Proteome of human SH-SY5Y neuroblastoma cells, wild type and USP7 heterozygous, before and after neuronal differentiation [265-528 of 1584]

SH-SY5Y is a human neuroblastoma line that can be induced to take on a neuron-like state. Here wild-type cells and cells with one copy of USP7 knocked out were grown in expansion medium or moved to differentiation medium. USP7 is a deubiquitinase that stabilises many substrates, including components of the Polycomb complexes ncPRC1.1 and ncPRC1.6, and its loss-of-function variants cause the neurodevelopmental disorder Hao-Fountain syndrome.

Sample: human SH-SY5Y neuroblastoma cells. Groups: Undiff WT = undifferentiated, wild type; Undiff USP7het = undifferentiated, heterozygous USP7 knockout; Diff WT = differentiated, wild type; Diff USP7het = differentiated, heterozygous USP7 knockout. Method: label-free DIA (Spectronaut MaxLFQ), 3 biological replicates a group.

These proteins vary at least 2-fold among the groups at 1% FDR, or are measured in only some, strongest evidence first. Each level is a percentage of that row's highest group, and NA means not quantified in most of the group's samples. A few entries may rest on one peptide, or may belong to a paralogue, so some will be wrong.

CNTFR; Undiff WT = 30, Undiff USP7het = 26, Diff WT = 100, Diff USP7het = 81
NRP1; Undiff WT = 53, Undiff USP7het = 100, Diff WT = NA, Diff USP7het = 14
NAGA; Undiff WT = 12, Undiff USP7het = 14, Diff WT = 67, Diff USP7het = 100
WBP2; Undiff WT = 29, Undiff USP7het = 25, Diff WT = 100, Diff USP7het = 85
IPO7; Undiff WT = 100, Undiff USP7het = 90, Diff WT = 42, Diff USP7het = 33
UTP25; Undiff WT = 99, Undiff USP7het = 100, Diff WT = 25, Diff USP7het = 25
LPCAT2; Undiff WT = 100, Undiff USP7het = 87, Diff WT = 22, Diff USP7het = 24
TRIM16; Undiff WT = 7, Undiff USP7het = 100, Diff WT = 22, Diff USP7het = 50
RPS24; Undiff WT = 100, Undiff USP7het = 74, Diff WT = 39, Diff USP7het = 30
ENO2; Undiff WT = 47, Undiff USP7het = 35, Diff WT = 100, Diff USP7het = 82
WDR12; Undiff WT = 100, Undiff USP7het = 77, Diff WT = 33, Diff USP7het = 33
CTH; Undiff WT = 53, Undiff USP7het = 100, Diff WT = 14, Diff USP7het = 36
SELENOS; Undiff WT = 16, Undiff USP7het = 25, Diff WT = 100, Diff USP7het = 81
SLC2A1; Undiff WT = 100, Undiff USP7het = 79, Diff WT = 24, Diff USP7het = 17
PPAT; Undiff WT = 100, Undiff USP7het = 73, Diff WT = 39, Diff USP7het = 31
ANTXR1; Undiff WT = 57, Undiff USP7het = 100, Diff WT = 21, Diff USP7het = 36
SLC27A1; Undiff WT = 9, Undiff USP7het = 27, Diff WT = 37, Diff USP7het = 100
ACBD7; Undiff WT = 13, Undiff USP7het = 21, Diff WT = 78, Diff USP7het = 100
COLGALT1; Undiff WT = 92, Undiff USP7het = 100, Diff WT = 37, Diff USP7het = 31
DCLK1; Undiff WT = 28, Undiff USP7het = 83, Diff WT = 100, Diff USP7het = 87
LIMS1; Undiff WT = 80, Undiff USP7het = 100, Diff WT = 23, Diff USP7het = 44
SOS1; Undiff WT = 19, Undiff USP7het = 20, Diff WT = 82, Diff USP7het = 100
GM2A; Undiff WT = 26, Undiff USP7het = 47, Diff WT = 94, Diff USP7het = 100
LPCAT3; Undiff WT = 21, Undiff USP7het = 38, Diff WT = 84, Diff USP7het = 100
TP53I3; Undiff WT = 92, Undiff USP7het = 100, Diff WT = 30, Diff USP7het = 35
PLEC; Undiff WT = 74, Undiff USP7het = 100, Diff WT = 36, Diff USP7het = 46
OPN1SW; Undiff WT = 15, Undiff USP7het = 33, Diff WT = 38, Diff USP7het = 100
CLCN5; Undiff WT = 14, Undiff USP7het = 23, Diff WT = 77, Diff USP7het = 100
BTF3; Undiff WT = 100, Undiff USP7het = 88, Diff WT = 49, Diff USP7het = 29
ACYP1; Undiff WT = 39, Undiff USP7het = 28, Diff WT = 97, Diff USP7het = 100
CHRNA3; Undiff WT = 14, Undiff USP7het = 28, Diff WT = 100, Diff USP7het = 67
EIF3M; Undiff WT = 100, Undiff USP7het = 85, Diff WT = 44, Diff USP7het = 27
CD200; Undiff WT = 21, Undiff USP7het = 13, Diff WT = 100, Diff USP7het = 87
KIF1A; Undiff WT = 13, Undiff USP7het = NA, Diff WT = 100, Diff USP7het = 59
SLC44A2; Undiff WT = 16, Undiff USP7het = 29, Diff WT = 100, Diff USP7het = 97
MCAM; Undiff WT = 50, Undiff USP7het = 100, Diff WT = 17, Diff USP7het = 8
STAU2; Undiff WT = 41, Undiff USP7het = 27, Diff WT = 100, Diff USP7het = 58
MARK4; Undiff WT = 100, Undiff USP7het = NA, Diff WT = 13, Diff USP7het = 15
PUS1; Undiff WT = 100, Undiff USP7het = 87, Diff WT = 27, Diff USP7het = 32
TAGLN2; Undiff WT = 100, Undiff USP7het = 100, Diff WT = 42, Diff USP7het = 37
MTHFD2; Undiff WT = 100, Undiff USP7het = 82, Diff WT = 44, Diff USP7het = 33
CDK1; Undiff WT = 100, Undiff USP7het = 86, Diff WT = 44, Diff USP7het = 37
AKR1C3; Undiff WT = 100, Undiff USP7het = 33, Diff WT = 14, Diff USP7het = 23
BDH2; Undiff WT = 100, Undiff USP7het = 99, Diff WT = 31, Diff USP7het = 35
PCBD2; Undiff WT = 23, Undiff USP7het = 32, Diff WT = 100, Diff USP7het = 86
LYN; Undiff WT = 100, Undiff USP7het = 38, Diff WT = 11, Diff USP7het = 15
DST; Undiff WT = 39, Undiff USP7het = 27, Diff WT = 100, Diff USP7het = 74
NOL4L; Undiff WT = 18, Undiff USP7het = 21, Diff WT = 94, Diff USP7het = 100
ADD2; Undiff WT = 32, Undiff USP7het = 35, Diff WT = 100, Diff USP7het = 99
NLRX1; Undiff WT = 21, Undiff USP7het = 26, Diff WT = 74, Diff USP7het = 100
CKS2; Undiff WT = 100, Undiff USP7het = 89, Diff WT = 26, Diff USP7het = 15
PDLIM7; Undiff WT = 91, Undiff USP7het = 100, Diff WT = 58, Diff USP7het = 33
MYO5A; Undiff WT = 20, Undiff USP7het = NA, Diff WT = 100, Diff USP7het = 88
KIF5C; Undiff WT = 28, Undiff USP7het = 26, Diff WT = 100, Diff USP7het = 62
TUBB3; Undiff WT = 40, Undiff USP7het = 32, Diff WT = 100, Diff USP7het = 75
MEIS1; Undiff WT = 22, Undiff USP7het = 21, Diff WT = 100, Diff USP7het = 76
TK1; Undiff WT = 95, Undiff USP7het = 100, Diff WT = 25, Diff USP7het = 28
ECI1; Undiff WT = 23, Undiff USP7het = 32, Diff WT = 78, Diff USP7het = 100
ALCAM; Undiff WT = 100, Undiff USP7het = 73, Diff WT = 47, Diff USP7het = 28
PPP1R9A; Undiff WT = 30, Undiff USP7het = 45, Diff WT = 77, Diff USP7het = 100
PACS1; Undiff WT = 75, Undiff USP7het = 100, Diff WT = 34, Diff USP7het = 28
PSMB6; Undiff WT = 31, Undiff USP7het = 48, Diff WT = 86, Diff USP7het = 100
TCEAL5; Undiff WT = 23, Undiff USP7het = 28, Diff WT = 91, Diff USP7het = 100
BBS1; Undiff WT = 16, Undiff USP7het = 28, Diff WT = 82, Diff USP7het = 100
PITHD1; Undiff WT = 28, Undiff USP7het = 15, Diff WT = 83, Diff USP7het = 100
WDR3; Undiff WT = 97, Undiff USP7het = 100, Diff WT = 28, Diff USP7het = 29
IQGAP3; Undiff WT = 71, Undiff USP7het = 100, Diff WT = 27, Diff USP7het = 46
STRA6; Undiff WT = 83, Undiff USP7het = 100, Diff WT = 23, Diff USP7het = 21
DMAC2L; Undiff WT = 21, Undiff USP7het = 22, Diff WT = 27, Diff USP7het = 100
BYSL; Undiff WT = 85, Undiff USP7het = 100, Diff WT = 40, Diff USP7het = 31
MEIS2; Undiff WT = 12, Undiff USP7het = 23, Diff WT = 47, Diff USP7het = 100
CEP170; Undiff WT = 43, Undiff USP7het = 37, Diff WT = 100, Diff USP7het = 73
GRSF1; Undiff WT = 100, Undiff USP7het = 86, Diff WT = 46, Diff USP7het = 33
PLS1; Undiff WT = 100, Undiff USP7het = 80, Diff WT = 20, Diff USP7het = 31
FEN1; Undiff WT = 100, Undiff USP7het = 73, Diff WT = 62, Diff USP7het = 35
TCP11L1; Undiff WT = 32, Undiff USP7het = 36, Diff WT = 84, Diff USP7het = 100
TRIM46; Undiff WT = 31, Undiff USP7het = 22, Diff WT = 100, Diff USP7het = 93
NOB1; Undiff WT = 80, Undiff USP7het = 100, Diff WT = 27, Diff USP7het = 24
SFXN3; Undiff WT = 90, Undiff USP7het = 100, Diff WT = 46, Diff USP7het = 34
DBT; Undiff WT = 36, Undiff USP7het = 40, Diff WT = 90, Diff USP7het = 100
MAPRE2; Undiff WT = 30, Undiff USP7het = 30, Diff WT = 100, Diff USP7het = 96
BUD23; Undiff WT = 53, Undiff USP7het = 100, Diff WT = 12, Diff USP7het = 32
ACAT1; Undiff WT = 100, Undiff USP7het = 73, Diff WT = 44, Diff USP7het = 36
PDLIM4; Undiff WT = 92, Undiff USP7het = 100, Diff WT = 22, Diff USP7het = 45
OGDH; Undiff WT = 38, Undiff USP7het = 46, Diff WT = 100, Diff USP7het = 100
MRTO4; Undiff WT = 100, Undiff USP7het = 86, Diff WT = 36, Diff USP7het = 31
FAM221A; Undiff WT = 29, Undiff USP7het = 18, Diff WT = 42, Diff USP7het = 100
NDUFAB1; Undiff WT = 17, Undiff USP7het = 26, Diff WT = 100, Diff USP7het = 86
NPY; Undiff WT = 8, Undiff USP7het = 47, Diff WT = 49, Diff USP7het = 100
TARS1; Undiff WT = 100, Undiff USP7het = 92, Diff WT = 41, Diff USP7het = 39
LSM3; Undiff WT = 31, Undiff USP7het = 41, Diff WT = 60, Diff USP7het = 100
FN3K; Undiff WT = 29, Undiff USP7het = 32, Diff WT = 83, Diff USP7het = 100
TXNRD2; Undiff WT = 22, Undiff USP7het = 25, Diff WT = 62, Diff USP7het = 100
BAZ1A; Undiff WT = 100, Undiff USP7het = 87, Diff WT = 32, Diff USP7het = 35
TPD52; Undiff WT = 38, Undiff USP7het = 31, Diff WT = 93, Diff USP7het = 100
GGH; Undiff WT = 37, Undiff USP7het = 36, Diff WT = 100, Diff USP7het = 85
STMN3; Undiff WT = 17, Undiff USP7het = NA, Diff WT = 100, Diff USP7het = 89
ADD1; Undiff WT = 37, Undiff USP7het = 42, Diff WT = 95, Diff USP7het = 100
FKBP4; Undiff WT = 100, Undiff USP7het = 78, Diff WT = 45, Diff USP7het = 38
RALGAPA1; Undiff WT = 26, Undiff USP7het = 21, Diff WT = 65, Diff USP7het = 100
UTP15; Undiff WT = 100, Undiff USP7het = 89, Diff WT = 26, Diff USP7het = 28
CAPN2; Undiff WT = 63, Undiff USP7het = 100, Diff WT = 36, Diff USP7het = 53
PRXL2A; Undiff WT = 36, Undiff USP7het = 46, Diff WT = 93, Diff USP7het = 100
RTN1; Undiff WT = 46, Undiff USP7het = 31, Diff WT = 100, Diff USP7het = 69
GLB1; Undiff WT = 37, Undiff USP7het = 49, Diff WT = 88, Diff USP7het = 100
ETHE1; Undiff WT = 31, Undiff USP7het = 41, Diff WT = 71, Diff USP7het = 100
SCAF11; Undiff WT = 98, Undiff USP7het = 100, Diff WT = 27, Diff USP7het = 34
CACNA2D1; Undiff WT = 45, Undiff USP7het = 39, Diff WT = 96, Diff USP7het = 100
MSRB3; Undiff WT = 67, Undiff USP7het = 100, Diff WT = NA, Diff USP7het = 20
SMC4; Undiff WT = 100, Undiff USP7het = 88, Diff WT = 46, Diff USP7het = 39
SDC1; Undiff WT = 94, Undiff USP7het = 100, Diff WT = 23, Diff USP7het = 48
ASAP1; Undiff WT = 33, Undiff USP7het = 28, Diff WT = 100, Diff USP7het = 70
UBXN8; Undiff WT = 76, Undiff USP7het = 100, Diff WT = 10, Diff USP7het = 36
CEP44; Undiff WT = 84, Undiff USP7het = 100, Diff WT = 30, Diff USP7het = 47
FANCI; Undiff WT = 100, Undiff USP7het = 66, Diff WT = 40, Diff USP7het = 34
PTPRA; Undiff WT = 16, Undiff USP7het = 23, Diff WT = 65, Diff USP7het = 100
AKAP12; Undiff WT = 37, Undiff USP7het = 60, Diff WT = 100, Diff USP7het = 100
DNMT1; Undiff WT = 100, Undiff USP7het = 80, Diff WT = 51, Diff USP7het = 38
C19orf25; Undiff WT = 26, Undiff USP7het = 23, Diff WT = 48, Diff USP7het = 100
GSE1; Undiff WT = 100, Undiff USP7het = 53, Diff WT = 25, Diff USP7het = 29
PRIM2; Undiff WT = 100, Undiff USP7het = 78, Diff WT = 37, Diff USP7het = 28
PRMT1; Undiff WT = 97, Undiff USP7het = 100, Diff WT = 43, Diff USP7het = 42
CADM4; Undiff WT = 19, Undiff USP7het = NA, Diff WT = 100, Diff USP7het = 85
POLR2L; Undiff WT = 20, Undiff USP7het = 38, Diff WT = 67, Diff USP7het = 100
CORO1A; Undiff WT = 31, Undiff USP7het = 30, Diff WT = 100, Diff USP7het = 85
HSPB1; Undiff WT = 95, Undiff USP7het = 100, Diff WT = 39, Diff USP7het = 38
TFRC; Undiff WT = 100, Undiff USP7het = 96, Diff WT = 41, Diff USP7het = 37
RPS7; Undiff WT = 100, Undiff USP7het = 80, Diff WT = 41, Diff USP7het = 36
TPI1; Undiff WT = 33, Undiff USP7het = 43, Diff WT = 100, Diff USP7het = 88
TFAP4; Undiff WT = 100, Undiff USP7het = 93, Diff WT = 12, Diff USP7het = NA
CKMT1A; Undiff WT = 56, Undiff USP7het = 28, Diff WT = 100, Diff USP7het = 59
CALD1; Undiff WT = 91, Undiff USP7het = 100, Diff WT = 44, Diff USP7het = 40
OPTN; Undiff WT = 18, Undiff USP7het = 47, Diff WT = 50, Diff USP7het = 100
HMGA1; Undiff WT = 46, Undiff USP7het = 32, Diff WT = 100, Diff USP7het = 79
AFDN; Undiff WT = 38, Undiff USP7het = 36, Diff WT = 100, Diff USP7het = 94
ZNF512; Undiff WT = 44, Undiff USP7het = 32, Diff WT = 100, Diff USP7het = 82
SLC25A24; Undiff WT = 39, Undiff USP7het = 48, Diff WT = 86, Diff USP7het = 100
GDI1; Undiff WT = 41, Undiff USP7het = 40, Diff WT = 100, Diff USP7het = 95
APRT; Undiff WT = 92, Undiff USP7het = 100, Diff WT = 34, Diff USP7het = 45
MRPL32; Undiff WT = 100, Undiff USP7het = 90, Diff WT = NA, Diff USP7het = 18
CRYZ; Undiff WT = 89, Undiff USP7het = 100, Diff WT = 39, Diff USP7het = 48
PGRMC1; Undiff WT = 50, Undiff USP7het = 33, Diff WT = 100, Diff USP7het = 72
CDS2; Undiff WT = 23, Undiff USP7het = 31, Diff WT = 91, Diff USP7het = 100
DPYSL4; Undiff WT = 43, Undiff USP7het = 40, Diff WT = 100, Diff USP7het = 76
MGME1; Undiff WT = 100, Undiff USP7het = 82, Diff WT = 31, Diff USP7het = 15
SERPINH1; Undiff WT = 93, Undiff USP7het = 100, Diff WT = 49, Diff USP7het = 39
SMC2; Undiff WT = 100, Undiff USP7het = 88, Diff WT = 47, Diff USP7het = 37
TTC19; Undiff WT = 17, Undiff USP7het = 44, Diff WT = 67, Diff USP7het = 100
WDR75; Undiff WT = 100, Undiff USP7het = 96, Diff WT = 28, Diff USP7het = 30
SLC38A10; Undiff WT = 27, Undiff USP7het = 36, Diff WT = 88, Diff USP7het = 100
CYB5R1; Undiff WT = 32, Undiff USP7het = 42, Diff WT = 100, Diff USP7het = 90
RAB3A; Undiff WT = 42, Undiff USP7het = 30, Diff WT = 96, Diff USP7het = 100
PBX1; Undiff WT = 27, Undiff USP7het = 25, Diff WT = 100, Diff USP7het = 91
DLGAP4; Undiff WT = 28, Undiff USP7het = 26, Diff WT = 100, Diff USP7het = 84
RAP1GAP2; Undiff WT = 82, Undiff USP7het = 100, Diff WT = 25, Diff USP7het = 17
DDT; Undiff WT = 48, Undiff USP7het = 39, Diff WT = 100, Diff USP7het = 91
MCM4; Undiff WT = 100, Undiff USP7het = 83, Diff WT = 59, Diff USP7het = 35
GUSB; Undiff WT = 31, Undiff USP7het = 25, Diff WT = 89, Diff USP7het = 100
CCDC92; Undiff WT = 13, Undiff USP7het = NA, Diff WT = 100, Diff USP7het = 80
HSD17B4; Undiff WT = 100, Undiff USP7het = 93, Diff WT = 56, Diff USP7het = 43
PLA2G15; Undiff WT = 25, Undiff USP7het = 48, Diff WT = 94, Diff USP7het = 100
RELN; Undiff WT = NA, Undiff USP7het = 100, Diff WT = 9, Diff USP7het = NA
HEATR1; Undiff WT = 98, Undiff USP7het = 100, Diff WT = 38, Diff USP7het = 38
HAT1; Undiff WT = 100, Undiff USP7het = 83, Diff WT = 42, Diff USP7het = 36
RIOK2; Undiff WT = 81, Undiff USP7het = 100, Diff WT = 21, Diff USP7het = 27
LRCH4; Undiff WT = 22, Undiff USP7het = 40, Diff WT = 59, Diff USP7het = 100
NUDT11; Undiff WT = 24, Undiff USP7het = 30, Diff WT = 100, Diff USP7het = 92
GPATCH4; Undiff WT = 100, Undiff USP7het = 86, Diff WT = 23, Diff USP7het = 28
GNAO1; Undiff WT = 23, Undiff USP7het = 34, Diff WT = 100, Diff USP7het = 96
RPL30; Undiff WT = 100, Undiff USP7het = 95, Diff WT = 48, Diff USP7het = 38
MT-ND5; Undiff WT = 71, Undiff USP7het = 100, Diff WT = 12, Diff USP7het = 18
UNC119; Undiff WT = 15, Undiff USP7het = NA, Diff WT = 62, Diff USP7het = 100
PPFIBP2; Undiff WT = 77, Undiff USP7het = 100, Diff WT = 30, Diff USP7het = 27
SVIL; Undiff WT = 25, Undiff USP7het = 39, Diff WT = 57, Diff USP7het = 100
MACROH2A2; Undiff WT = 53, Undiff USP7het = 42, Diff WT = 100, Diff USP7het = 92
ICA1; Undiff WT = 22, Undiff USP7het = NA, Diff WT = 100, Diff USP7het = 80
EEF2; Undiff WT = 100, Undiff USP7het = 86, Diff WT = 50, Diff USP7het = 42
G6PD; Undiff WT = 78, Undiff USP7het = 100, Diff WT = 42, Diff USP7het = 49
NAXD; Undiff WT = 19, Undiff USP7het = 39, Diff WT = 100, Diff USP7het = 85
NCAPG; Undiff WT = 100, Undiff USP7het = 86, Diff WT = 38, Diff USP7het = 32
PTPN11; Undiff WT = 100, Undiff USP7het = 83, Diff WT = 36, Diff USP7het = 37
MECP2; Undiff WT = 33, Undiff USP7het = 26, Diff WT = 100, Diff USP7het = 87
HP1BP3; Undiff WT = 40, Undiff USP7het = 42, Diff WT = 100, Diff USP7het = 82
VMA21; Undiff WT = 50, Undiff USP7het = 100, Diff WT = 15, Diff USP7het = 33
LYRM7; Undiff WT = 92, Undiff USP7het = 100, Diff WT = 35, Diff USP7het = 27
ACTA2; Undiff WT = 43, Undiff USP7het = 100, Diff WT = 22, Diff USP7het = 45
YES1; Undiff WT = 43, Undiff USP7het = 33, Diff WT = 100, Diff USP7het = 85
EXOC6B; Undiff WT = 29, Undiff USP7het = 43, Diff WT = 95, Diff USP7het = 100
GTF2A2; Undiff WT = 30, Undiff USP7het = 44, Diff WT = 56, Diff USP7het = 100
POLA1; Undiff WT = 100, Undiff USP7het = 71, Diff WT = 28, Diff USP7het = 31
CLU; Undiff WT = 22, Undiff USP7het = 42, Diff WT = 100, Diff USP7het = 65
C11orf96; Undiff WT = 100, Undiff USP7het = 43, Diff WT = 16, Diff USP7het = 16
EML3; Undiff WT = 61, Undiff USP7het = 100, Diff WT = 23, Diff USP7het = 33
SCD; Undiff WT = 35, Undiff USP7het = 23, Diff WT = 100, Diff USP7het = 78
ZNF622; Undiff WT = 97, Undiff USP7het = 100, Diff WT = 24, Diff USP7het = 39
RNASET2; Undiff WT = 25, Undiff USP7het = 34, Diff WT = 76, Diff USP7het = 100
DCAF13; Undiff WT = 100, Undiff USP7het = 81, Diff WT = 39, Diff USP7het = 30
GLUL; Undiff WT = 39, Undiff USP7het = 39, Diff WT = 82, Diff USP7het = 100
PRIM1; Undiff WT = 100, Undiff USP7het = 79, Diff WT = 40, Diff USP7het = 27
PDLIM5; Undiff WT = 98, Undiff USP7het = 100, Diff WT = 37, Diff USP7het = 36
TMEM119; Undiff WT = 100, Undiff USP7het = 22, Diff WT = 83, Diff USP7het = 35
PDE5A; Undiff WT = NA, Undiff USP7het = 12, Diff WT = 41, Diff USP7het = 100
EIF4A1; Undiff WT = 95, Undiff USP7het = 100, Diff WT = 51, Diff USP7het = 43
NUMBL; Undiff WT = 25, Undiff USP7het = 38, Diff WT = 74, Diff USP7het = 100
ELMO1; Undiff WT = 100, Undiff USP7het = 60, Diff WT = 21, Diff USP7het = NA
IRF2BP2; Undiff WT = 100, Undiff USP7het = 79, Diff WT = 53, Diff USP7het = 31
RRP12; Undiff WT = 91, Undiff USP7het = 100, Diff WT = 42, Diff USP7het = 40
SLC7A1; Undiff WT = 100, Undiff USP7het = 94, Diff WT = 26, Diff USP7het = 26
TP53BP1; Undiff WT = 46, Undiff USP7het = 46, Diff WT = 100, Diff USP7het = 93
LYSMD2; Undiff WT = 60, Undiff USP7het = 100, Diff WT = 30, Diff USP7het = 24
GCFC2; Undiff WT = 21, Undiff USP7het = 36, Diff WT = 100, Diff USP7het = 73
ATP1A1; Undiff WT = 95, Undiff USP7het = 100, Diff WT = 44, Diff USP7het = 53
UBE2B; Undiff WT = 100, Undiff USP7het = 90, Diff WT = 78, Diff USP7het = 18
MAPRE3; Undiff WT = 30, Undiff USP7het = 34, Diff WT = 100, Diff USP7het = 78
MYH9; Undiff WT = 76, Undiff USP7het = 100, Diff WT = 44, Diff USP7het = 50
PTGFRN; Undiff WT = 100, Undiff USP7het = 98, Diff WT = 27, Diff USP7het = 39
NEU1; Undiff WT = 79, Undiff USP7het = 100, Diff WT = 26, Diff USP7het = 29
TANC1; Undiff WT = 74, Undiff USP7het = 100, Diff WT = 26, Diff USP7het = NA
NFKB2; Undiff WT = 68, Undiff USP7het = 100, Diff WT = 23, Diff USP7het = 52
ACADS; Undiff WT = 35, Undiff USP7het = 37, Diff WT = 13, Diff USP7het = 100
KIF21A; Undiff WT = 100, Undiff USP7het = 78, Diff WT = 64, Diff USP7het = 39
PPP6R2; Undiff WT = 13, Undiff USP7het = 29, Diff WT = 86, Diff USP7het = 100
PPP1R21; Undiff WT = 24, Undiff USP7het = 29, Diff WT = 100, Diff USP7het = 94
ELOVL1; Undiff WT = 95, Undiff USP7het = 100, Diff WT = 23, Diff USP7het = 40
SYPL1; Undiff WT = 34, Undiff USP7het = 100, Diff WT = 12, Diff USP7het = 43
TXNDC15; Undiff WT = 23, Undiff USP7het = 17, Diff WT = 32, Diff USP7het = 100
COQ8A; Undiff WT = 92, Undiff USP7het = 100, Diff WT = 30, Diff USP7het = 46
UBE2S; Undiff WT = 100, Undiff USP7het = 74, Diff WT = 67, Diff USP7het = 26
RCN1; Undiff WT = 90, Undiff USP7het = 100, Diff WT = 38, Diff USP7het = 33
RPL5; Undiff WT = 100, Undiff USP7het = 82, Diff WT = 62, Diff USP7het = 45
REC8; Undiff WT = 15, Undiff USP7het = NA, Diff WT = 85, Diff USP7het = 100
ALKBH2; Undiff WT = 100, Undiff USP7het = 55, Diff WT = 24, Diff USP7het = NA
CAST; Undiff WT = 63, Undiff USP7het = 100, Diff WT = 38, Diff USP7het = 63
IDH1; Undiff WT = 44, Undiff USP7het = 49, Diff WT = 100, Diff USP7het = 94
MTHFD1; Undiff WT = 100, Undiff USP7het = 87, Diff WT = 44, Diff USP7het = 46
PWP2; Undiff WT = 92, Undiff USP7het = 100, Diff WT = 40, Diff USP7het = 43
MAD2L1; Undiff WT = 98, Undiff USP7het = 100, Diff WT = 34, Diff USP7het = 37
GYS1; Undiff WT = 100, Undiff USP7het = 95, Diff WT = 24, Diff USP7het = 32
TBRG4; Undiff WT = 100, Undiff USP7het = 77, Diff WT = 43, Diff USP7het = 30
ABCE1; Undiff WT = 100, Undiff USP7het = 91, Diff WT = 41, Diff USP7het = 44
CYB561; Undiff WT = 100, Undiff USP7het = 69, Diff WT = 26, Diff USP7het = 23
MCM6; Undiff WT = 100, Undiff USP7het = 82, Diff WT = 51, Diff USP7het = 42
PUS7; Undiff WT = 96, Undiff USP7het = 100, Diff WT = 39, Diff USP7het = 44
RPS3; Undiff WT = 100, Undiff USP7het = 98, Diff WT = 49, Diff USP7het = 45
RRBP1; Undiff WT = 80, Undiff USP7het = 100, Diff WT = 43, Diff USP7het = 43
FLYWCH2; Undiff WT = 40, Undiff USP7het = 35, Diff WT = 100, Diff USP7het = 86
MAOA; Undiff WT = 58, Undiff USP7het = 38, Diff WT = 94, Diff USP7het = 100
MSRB2; Undiff WT = 100, Undiff USP7het = 91, Diff WT = 28, Diff USP7het = 20
TMX4; Undiff WT = 25, Undiff USP7het = 40, Diff WT = 100, Diff USP7het = 67
ATIC; Undiff WT = 100, Undiff USP7het = 95, Diff WT = 50, Diff USP7het = 44
RFTN1; Undiff WT = 34, Undiff USP7het = 56, Diff WT = 100, Diff USP7het = 52
KIF3B; Undiff WT = 33, Undiff USP7het = 39, Diff WT = 100, Diff USP7het = 63
UGDH; Undiff WT = 92, Undiff USP7het = 100, Diff WT = 45, Diff USP7het = 48
PM20D2; Undiff WT = 100, Undiff USP7het = 98, Diff WT = 31, Diff USP7het = 34
IPO4; Undiff WT = 100, Undiff USP7het = 95, Diff WT = 41, Diff USP7het = 45
RMC1; Undiff WT = 23, Undiff USP7het = 38, Diff WT = 75, Diff USP7het = 100
EPHX2; Undiff WT = 33, Undiff USP7het = 34, Diff WT = 73, Diff USP7het = 100
PTRH2; Undiff WT = 100, Undiff USP7het = 95, Diff WT = 41, Diff USP7het = 34
UTP14A; Undiff WT = 100, Undiff USP7het = 99, Diff WT = 42, Diff USP7het = 42
VARS1; Undiff WT = 100, Undiff USP7het = 97, Diff WT = 50, Diff USP7het = 45
PLOD3; Undiff WT = 92, Undiff USP7het = 100, Diff WT = 46, Diff USP7het = 39
PPP3CA; Undiff WT = 100, Undiff USP7het = 59, Diff WT = 43, Diff USP7het = 39
ALDH18A1; Undiff WT = 100, Undiff USP7het = 88, Diff WT = 58, Diff USP7het = 43
CCS; Undiff WT = 20, Undiff USP7het = 45, Diff WT = 89, Diff USP7het = 100